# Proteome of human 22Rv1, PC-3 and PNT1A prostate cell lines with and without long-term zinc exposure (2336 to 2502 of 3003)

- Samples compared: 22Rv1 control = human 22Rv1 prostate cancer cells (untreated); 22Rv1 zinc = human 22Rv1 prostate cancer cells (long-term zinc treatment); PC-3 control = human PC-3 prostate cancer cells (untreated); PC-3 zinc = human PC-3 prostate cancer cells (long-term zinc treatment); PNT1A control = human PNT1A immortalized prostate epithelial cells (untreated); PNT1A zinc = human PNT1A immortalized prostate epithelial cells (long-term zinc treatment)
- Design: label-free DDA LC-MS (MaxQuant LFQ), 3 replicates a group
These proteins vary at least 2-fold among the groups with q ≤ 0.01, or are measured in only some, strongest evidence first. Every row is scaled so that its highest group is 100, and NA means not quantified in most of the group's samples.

| gene | protein | 22Rv1 control | 22Rv1 zinc | PC-3 control | PC-3 zinc | PNT1A control | PNT1A zinc |
| --- | --- | --- | --- | --- | --- | --- | --- |
| PRDX5 | Peroxiredoxin-5, mitochondrial | 59 | 72 | 96 | 85 | 100 | 46 |
| CLPB | Mitochondrial disaggregase | 100 | 73 | 81 | 59 | 46 | 47 |
| PLOD3 | Multifunctional procollagen lysine hydroxylase and glycosyltransferase LH3 | 58 | 100 | 41 | 74 | 62 | 57 |
| WDR89 | WD repeat-containing protein 89 | 39 | 35 | 100 | 79 | NA | NA |
| ATG3 | Ubiquitin-like-conjugating enzyme ATG3 | 64 | 78 | 100 | 93 | 45 | 60 |
| LPP | Lipoma-preferred partner | 63 | 47 | 69 | 54 | 100 | 69 |
| UBXN7 | UBX domain-containing protein 7 | 100 | 80 | 48 | 60 | 74 | 66 |
| TSG101 | Tumor susceptibility gene 101 protein | 46 | 50 | 100 | 78 | 53 | 52 |
| PFN2 | Profilin-2 | 49 | 55 | 100 | 50 | 85 | 95 |
| SLC38A1 | Sodium-coupled neutral amino acid symporter 1 | NA | 36 | 100 | 65 | NA | NA |
| TAF15 | TATA-binding protein-associated factor 2N | 100 | 84 | 37 | 59 | 31 | 57 |
| MRPL24 | Large ribosomal subunit protein uL24m | 100 | 98 | 48 | 47 | 60 | 70 |
| TFB1M | Dimethyladenosine transferase 1, mitochondrial | 41 | 49 | 100 | 72 | 36 | 74 |
| AP1M2 | AP-1 complex subunit mu-2 | 100 | 98 | NA | 49 | NA | NA |
| MED4 | Mediator of RNA polymerase II transcription subunit 4 | 77 | 61 | 53 | 46 | 100 | 91 |
| TOR1AIP1 | Torsin-1A-interacting protein 1 | 58 | 68 | 47 | 54 | 100 | 95 |
| PRUNE1 | Exopolyphosphatase PRUNE1 | 100 | 95 | 45 | 35 | 69 | 62 |
| ATP2B1 | Plasma membrane calcium-transporting ATPase 1 | 54 | 65 | 57 | 78 | 100 | 43 |
| TRAPPC11 | Trafficking protein particle complex subunit 11 | 70 | 100 | 53 | NA | 61 | 28 |
| YIF1A | Protein YIF1A | 25 | NA | 72 | 100 | 33 | 57 |
| TM9SF4 | Transmembrane 9 superfamily member 4 | 43 | 61 | 66 | 100 | 54 | 58 |
| LRRC58 | Leucine-rich repeat-containing protein 58 | 35 | 100 | NA | NA | 53 | 68 |
| NFYC | Nuclear transcription factor Y subunit gamma | 92 | 65 | 62 | 34 | 100 | 83 |
| NOP56 | Nucleolar protein 56 | 92 | 100 | 81 | 91 | 46 | 58 |
| STRN4 | Striatin-4 | 67 | 48 | 38 | 41 | 74 | 100 |
| GTPBP3 | 5-taurinomethyluridine-[tRNA] synthase subunit GTPB3, mitochondrial | 94 | 100 | 57 | 53 | 39 | 50 |
| FAM210B | Protein FAM210B, mitochondrial | 56 | 47 | 100 | 49 | 32 | 86 |
| RNASEH2C | Ribonuclease H2 subunit C | NA | NA | 47 | 39 | 100 | 62 |
| HSPA13 | Heat shock 70 kDa protein 13 | 32 | 100 | 53 | 63 | 56 | 46 |
| BUD31 | Protein BUD31 homolog | 79 | 100 | 47 | 55 | 66 | 71 |
| ANKHD1 | Ankyrin repeat and KH domain-containing protein 1 | 55 | 56 | 45 | 48 | 86 | 100 |
| TRIOBP | TRIO and F-actin-binding protein | 54 | 58 | 38 | 45 | 88 | 100 |
| HSPB6 | Heat shock protein beta-6 | 58 | 100 | NA | NA | NA | NA |
| DHX38 | Pre-mRNA-splicing factor ATP-dependent RNA helicase PRP16 | 59 | 46 | 70 | 60 | 100 | 88 |
| SUZ12 | Polycomb protein SUZ12 | 80 | 61 | 35 | 38 | 100 | 89 |
| PDZD11 | PDZ domain-containing protein 11 | 84 | 100 | 45 | 50 | 39 | 48 |
| LRP1 | Prolow-density lipoprotein receptor-related protein 1 | NA | NA | 100 | 29 | 66 | 32 |
| ABCD3 | ATP-binding cassette sub-family D member 3 | 77 | 100 | 51 | 72 | 50 | 55 |
| ABR | Active breakpoint cluster region-related protein | 46 | 52 | 53 | 65 | 60 | 100 |
| ACTR1B | Beta-centractin | 85 | 100 | 56 | 45 | 43 | 47 |
| TP53RK | EKC/KEOPS complex subunit TP53RK | 51 | 45 | 100 | 67 | 47 | 60 |
| SLC27A1 | Long-chain fatty acid transport protein 1 | NA | 78 | 100 | 88 | 46 | 36 |
| SELENOH | Selenoprotein H | 75 | 46 | 100 | 53 | 41 | NA |
| RCN3 | Reticulocalbin-3 | NA | NA | 100 | 32 | 46 | NA |
| ASAP1 | Arf-GAP with SH3 domain, ANK repeat and PH domain-containing protein 1 | 35 | 47 | 92 | 57 | 70 | 100 |
| MRRF | Ribosome-recycling factor, mitochondrial | 82 | 96 | 42 | 64 | 81 | 100 |
| RAB17 | Ras-related protein Rab-17 | 34 | 100 | NA | NA | NA | NA |
| AP2S1 | AP-2 complex subunit sigma | 47 | 53 | 100 | 94 | 82 | 94 |
| CDV3 | Protein CDV3 homolog | 55 | 47 | 52 | 100 | 62 | 62 |
| CCDC102A | Coiled-coil domain-containing protein 102A | NA | 29 | 100 | 56 | 55 | 50 |
| ZNF629 | Zinc finger protein 629 | 35 | 56 | 41 | 38 | 100 | 77 |
| NCAPH2 | Condensin-2 complex subunit H2 | 53 | 35 | NA | NA | 100 | 96 |
| GNL3L | Guanine nucleotide-binding protein-like 3-like protein | 53 | 35 | 63 | 100 | 66 | 89 |
| SMARCA1 | SWI/SNF-related matrix-associated actin-dependent regulator of chromatin subfamily A member 1 | NA | NA | 100 | 35 | 69 | 80 |
| BAG5 | BAG family molecular chaperone regulator 5 | 51 | 53 | 39 | 90 | 97 | 100 |
| RRAGA/RRAGB | Ras-related GTP-binding protein A | 100 | 81 | 44 | 33 | 55 | 52 |
| UFM1 | Ubiquitin-fold modifier 1 | 64 | 70 | 78 | 100 | 71 | 41 |
| NUDT16 | U8 snoRNA-decapping enzyme | 100 | 92 | 40 | 51 | 50 | 55 |
| STAM2 | Signal transducing adapter molecule 2 | 38 | 34 | 100 | 85 | 65 | 76 |
| TOM1L1 | TOM1-like protein 1 | 66 | 100 | 84 | 56 | 44 | 40 |
| MAK16 | Protein MAK16 homolog | 84 | 100 | 51 | 44 | 50 | 59 |
| BMP2K | BMP-2-inducible protein kinase | NA | 34 | 31 | 51 | 100 | 36 |
| GOLIM4 | Golgi integral membrane protein 4 | 35 | 100 | 37 | 35 | 34 | 33 |
| MPST | 3-mercaptopyruvate sulfurtransferase | 100 | 86 | 70 | 89 | 33 | 66 |
| DCAKD | Dephospho-CoA kinase domain-containing protein | 96 | 100 | 58 | NA | NA | 37 |
| FMNL1 | Formin-like protein 1 | NA | NA | 100 | NA | 28 | 37 |
| CSK | Tyrosine-protein kinase CSK | 86 | 81 | 92 | 49 | 100 | 83 |
| FANCD2 | Fanconi anemia group D2 protein | 79 | 100 | 27 | 33 | 93 | 58 |
| ABCB8 | Mitochondrial potassium channel ATP-binding subunit | 37 | 53 | 47 | 100 | 31 | 33 |
| PAXX | Protein PAXX | 93 | 100 | 37 | 33 | 48 | 34 |
| SLC7A5 | Large neutral amino acids transporter small subunit 1 | 33 | 62 | 54 | 100 | 53 | 34 |
| HMOX2 | Heme oxygenase 2 | 47 | 72 | 70 | 76 | 56 | 100 |
| NOL3 | Nucleolar protein 3 | 87 | 66 | 100 | 75 | 44 | 49 |
| GPATCH4 | G patch domain-containing protein 4 | 70 | 75 | 62 | 100 | 38 | 49 |
| TRIM56 | E3 ubiquitin-protein ligase TRIM56 | 49 | 43 | 53 | 100 | 61 | 74 |
| RB1 | Retinoblastoma-associated protein | 47 | 54 | 33 | 41 | 100 | 75 |
| CDAN1 | Codanin-1 | NA | 35 | NA | NA | 100 | 51 |
| PLS1 | Plastin-1 | 30 | 31 | 86 | 100 | 50 | 33 |
| ELP1 | Elongator complex protein 1 | 65 | 77 | 40 | 43 | 94 | 100 |
| SRP14 | Signal recognition particle 14 kDa protein | 90 | 59 | 59 | 50 | 100 | 85 |
| PHACTR4 | Phosphatase and actin regulator 4 | 54 | 67 | 29 | 66 | 100 | 67 |
| SBDS | Ribosome maturation protein SBDS | 47 | 100 | 72 | 66 | 79 | 78 |
| YKT6 | Synaptobrevin homolog YKT6 | 44 | 67 | 69 | 100 | 57 | 64 |
| GCLM | Glutamate--cysteine ligase regulatory subunit | 36 | 66 | 56 | 61 | 48 | 100 |
| SPIRE1 | Protein spire homolog 1 | NA | NA | 100 | 70 | 30 | 48 |
| TACO1 | Translational activator of cytochrome c oxidase 1 | 44 | 65 | 100 | 59 | 61 | 68 |
| ENSA | Alpha-endosulfine | 100 | 58 | 41 | 53 | 62 | 45 |
| TMUB1 | Transmembrane and ubiquitin-like domain-containing protein 1 | 65 | 100 | 40 | 83 | 41 | 58 |
| LCLAT1 | Lysocardiolipin acyltransferase 1 | 41 | 65 | 100 | 81 | 82 | 67 |
| ARMT1 | Damage-control phosphatase ARMT1 | 78 | 70 | 56 | 49 | 87 | 100 |
| BRD4 | Bromodomain-containing protein 4 | 49 | 41 | 41 | 46 | 100 | 66 |
| HACD3 | Very-long-chain (3R)-3-hydroxyacyl-CoA dehydratase 3 | 71 | 81 | 58 | 50 | 100 | 71 |
| NDUFB6 | NADH dehydrogenase [ubiquinone] 1 beta subcomplex subunit 6 | 91 | 100 | 39 | 46 | 47 | 45 |
| GPALPP1 | GPALPP motifs-containing protein 1 | 86 | 81 | 44 | 39 | 100 | 74 |
| KDSR | 3-ketodihydrosphingosine reductase | 87 | 100 | 80 | 62 | 42 | 47 |
| RNASEH2B | Ribonuclease H2 subunit B | 44 | 40 | 61 | NA | 100 | 72 |
| STK38L | Serine/threonine-protein kinase 38-like | NA | 36 | 100 | 81 | 74 | 43 |
| PLAU | Urokinase-type plasminogen activator | NA | NA | 71 | 100 | NA | 31 |
| RAB24 | Ras-related protein Rab-24 | 60 | 100 | 40 | 36 | 50 | 60 |
| STAMBP | STAM-binding protein | 65 | 67 | 46 | 72 | 91 | 100 |
| GID8 | Glucose-induced degradation protein 8 homolog | 61 | 48 | 70 | 61 | 100 | 100 |
| MRPL43 | Large ribosomal subunit protein mL43 | 85 | 100 | 48 | 53 | 56 | 73 |
| SNX12 | Sorting nexin-12 | 45 | 49 | 62 | 64 | 100 | 87 |
| VPS26C | Vacuolar protein sorting-associated protein 26C | NA | NA | 36 | 59 | 100 | 88 |
| RP2 | Protein XRP2 | 58 | 57 | 100 | 45 | 57 | 45 |
| RAB3IP | Rab-3A-interacting protein | 100 | 84 | 59 | 47 | 26 | NA |
| RMND1 | Required for meiotic nuclear division protein 1 homolog | 36 | NA | 58 | 100 | 61 | 60 |
| ANAPC1 | Anaphase-promoting complex subunit 1 | 39 | 42 | 49 | 47 | 100 | 85 |
| FNBP1L | Formin-binding protein 1-like | 100 | 85 | 49 | 65 | 33 | 32 |
| PUDP | Pseudouridine-5'-phosphatase | 35 | 49 | 75 | 100 | 39 | 58 |
| THOC3 | THO complex subunit 3 | 46 | 42 | 43 | 51 | 88 | 100 |
| TMEM192 | Transmembrane protein 192 | 74 | 100 | NA | NA | 32 | NA |
| IFIT2 | Interferon-induced protein with tetratricopeptide repeats 2 | NA | NA | NA | 79 | 38 | 100 |
| GALNS | N-acetylgalactosamine-6-sulfatase | 37 | 62 | 70 | 56 | 58 | 100 |
| BCLAF1 | Bcl-2-associated transcription factor 1 | 62 | 65 | 48 | 72 | 100 | 81 |
| EIF6 | Eukaryotic translation initiation factor 6 | 49 | 65 | 78 | 100 | 51 | 56 |
| UBFD1 | Ubiquitin domain-containing protein UBFD1 | 62 | 55 | 49 | 52 | 100 | 91 |
| GSK3A | Glycogen synthase kinase-3 alpha | 88 | 97 | 48 | 48 | 89 | 100 |
| MED31 | Mediator of RNA polymerase II transcription subunit 31 | 56 | 43 | 41 | 53 | 100 | 94 |
| PFAS | Phosphoribosylformylglycinamidine synthase | 49 | 48 | 64 | 52 | 100 | 86 |
| MRGBP | MRG/MORF4L-binding protein | 51 | 40 | 42 | 56 | 98 | 100 |
| NDUFA13 | NADH dehydrogenase [ubiquinone] 1 alpha subcomplex subunit 13 | 100 | 94 | 48 | 66 | 58 | 61 |
| VPS18 | Vacuolar protein sorting-associated protein 18 homolog | 57 | 61 | 100 | 57 | 46 | 51 |
| NDUFA10 | NADH dehydrogenase [ubiquinone] 1 alpha subcomplex subunit 10, mitochondrial | 85 | 100 | 44 | 70 | 61 | 61 |
| TRIM58 | E3 ubiquitin-protein ligase TRIM58 | 32 | NA | 44 | 63 | 100 | NA |
| EPHB4 | Ephrin type-B receptor 4 | 75 | 100 | 44 | 62 | 55 | 37 |
| JAGN1 | Protein jagunal homolog 1 | 91 | 84 | 100 | 78 | 40 | NA |
| CDK1 | Cyclin-dependent kinase 1 | 46 | 46 | 69 | 26 | 81 | 100 |
| ATG16L1 | Autophagy-related protein 16-1 | 48 | 41 | 100 | 94 | 81 | 93 |
| CHMP4B | Charged multivesicular body protein 4b | 48 | 54 | 100 | 96 | 71 | 78 |
| ATG5 | Autophagy protein 5 | 36 | NA | 75 | 67 | 100 | 73 |
| YTHDF1 | YTH domain-containing family protein 1 | 44 | 42 | 65 | 76 | 87 | 100 |
| SRPK1 | SRSF protein kinase 1 | 53 | 47 | 83 | 100 | 67 | 66 |
| KIF14 | Kinesin-like protein KIF14 | 35 | 63 | 54 | 45 | 82 | 100 |
| ARFGAP2 | ADP-ribosylation factor GTPase-activating protein 2 | 59 | 58 | 95 | 100 | 60 | 48 |
| RAPGEF1 | Rap guanine nucleotide exchange factor 1 | 35 | NA | NA | NA | 100 | 93 |
| VKORC1L1 | Vitamin K epoxide reductase complex subunit 1-like protein 1 | 47 | 62 | 43 | 55 | 74 | 100 |
| NDUFA6 | NADH dehydrogenase [ubiquinone] 1 alpha subcomplex subunit 6 | 98 | 100 | 39 | 60 | 68 | 45 |
| ANP32B | Acidic leucine-rich nuclear phosphoprotein 32 family member B | 100 | 91 | 47 | 57 | 60 | 63 |
| TNPO2 | Transportin-2 | 56 | 47 | 100 | 81 | 89 | 67 |
| DRAP1 | Dr1-associated corepressor | 62 | 52 | 54 | 43 | 100 | 83 |
| PSAT1 | Phosphoserine aminotransferase | 47 | 100 | 56 | 40 | 30 | 26 |
| PPP3R1 | Calcineurin subunit B type 1 | 85 | 100 | 62 | 43 | 54 | 42 |
| CAMK1 | Calcium/calmodulin-dependent protein kinase type 1 | 82 | 83 | 100 | 36 | 72 | 75 |
| SIX4 | Homeobox protein SIX4 | 44 | NA | 100 | 93 | NA | 30 |
| AAK1 | AP2-associated protein kinase 1 | 58 | 43 | 72 | 100 | 54 | 70 |
| OGFOD1 | Prolyl 3-hydroxylase OGFOD1 | 48 | 47 | 39 | 100 | 86 | 95 |
| SMPD1 | Sphingomyelin phosphodiesterase | NA | 100 | 40 | 45 | 40 | 39 |
| PKN1 | Serine/threonine-protein kinase N1 | 42 | 41 | 39 | 48 | 100 | 60 |
| LIMS1 | LIM and senescent cell antigen-like-containing domain protein 1 | 35 | 42 | 88 | 100 | 94 | 88 |
| SCAMP1 | Secretory carrier-associated membrane protein 1 | 89 | 100 | 78 | 76 | 43 | 44 |
| WDR77 | Methylosome protein WDR77 | 48 | 49 | 100 | 58 | 49 | 73 |
| QPRT | Nicotinate-nucleotide pyrophosphorylase [carboxylating] | NA | NA | NA | NA | 100 | 29 |
| MEPCE | 7SK snRNA methylphosphate capping enzyme | 100 | 82 | 46 | 60 | 69 | 61 |
| NAGA | Alpha-N-acetylgalactosaminidase | 45 | 64 | 33 | 33 | 71 | 100 |
| NCAPD2 | Condensin complex subunit 1 | 52 | 44 | 44 | 56 | 100 | 92 |
| PTP4A2 | Protein tyrosine phosphatase type IVA 2 | 34 | 100 | 39 | 31 | 34 | 31 |
| PLEKHA2 | Pleckstrin homology domain-containing family A member 2 | NA | NA | 32 | 36 | 100 | 73 |
| GORASP1 | Golgi reassembly-stacking protein 1 | 100 | 86 | 37 | 55 | 38 | 38 |
| ESF1 | ESF1 homolog | 67 | 47 | 77 | 56 | 90 | 100 |
| SPDL1 | Protein Spindly | 34 | 46 | NA | NA | 65 | 100 |
| KCT2 | Keratinocyte-associated transmembrane protein 2 | 36 | 100 | NA | 39 | 75 | 73 |
| BAIAP2 | BAR/IMD domain-containing adapter protein 2 | 76 | 54 | 44 | 61 | 100 | 99 |
| IAH1 | Isoamyl acetate-hydrolyzing esterase 1 homolog | 100 | 89 | 55 | 48 | 68 | 89 |
| COQ8B | Atypical kinase COQ8B, mitochondrial | 86 | 100 | NA | NA | 46 | 48 |
| CFAP20 | Cilia- and flagella-associated protein 20 | 62 | 61 | 54 | 49 | 88 | 100 |
| ATP6AP2 | Renin receptor | 40 | 100 | 82 | 87 | 50 | 53 |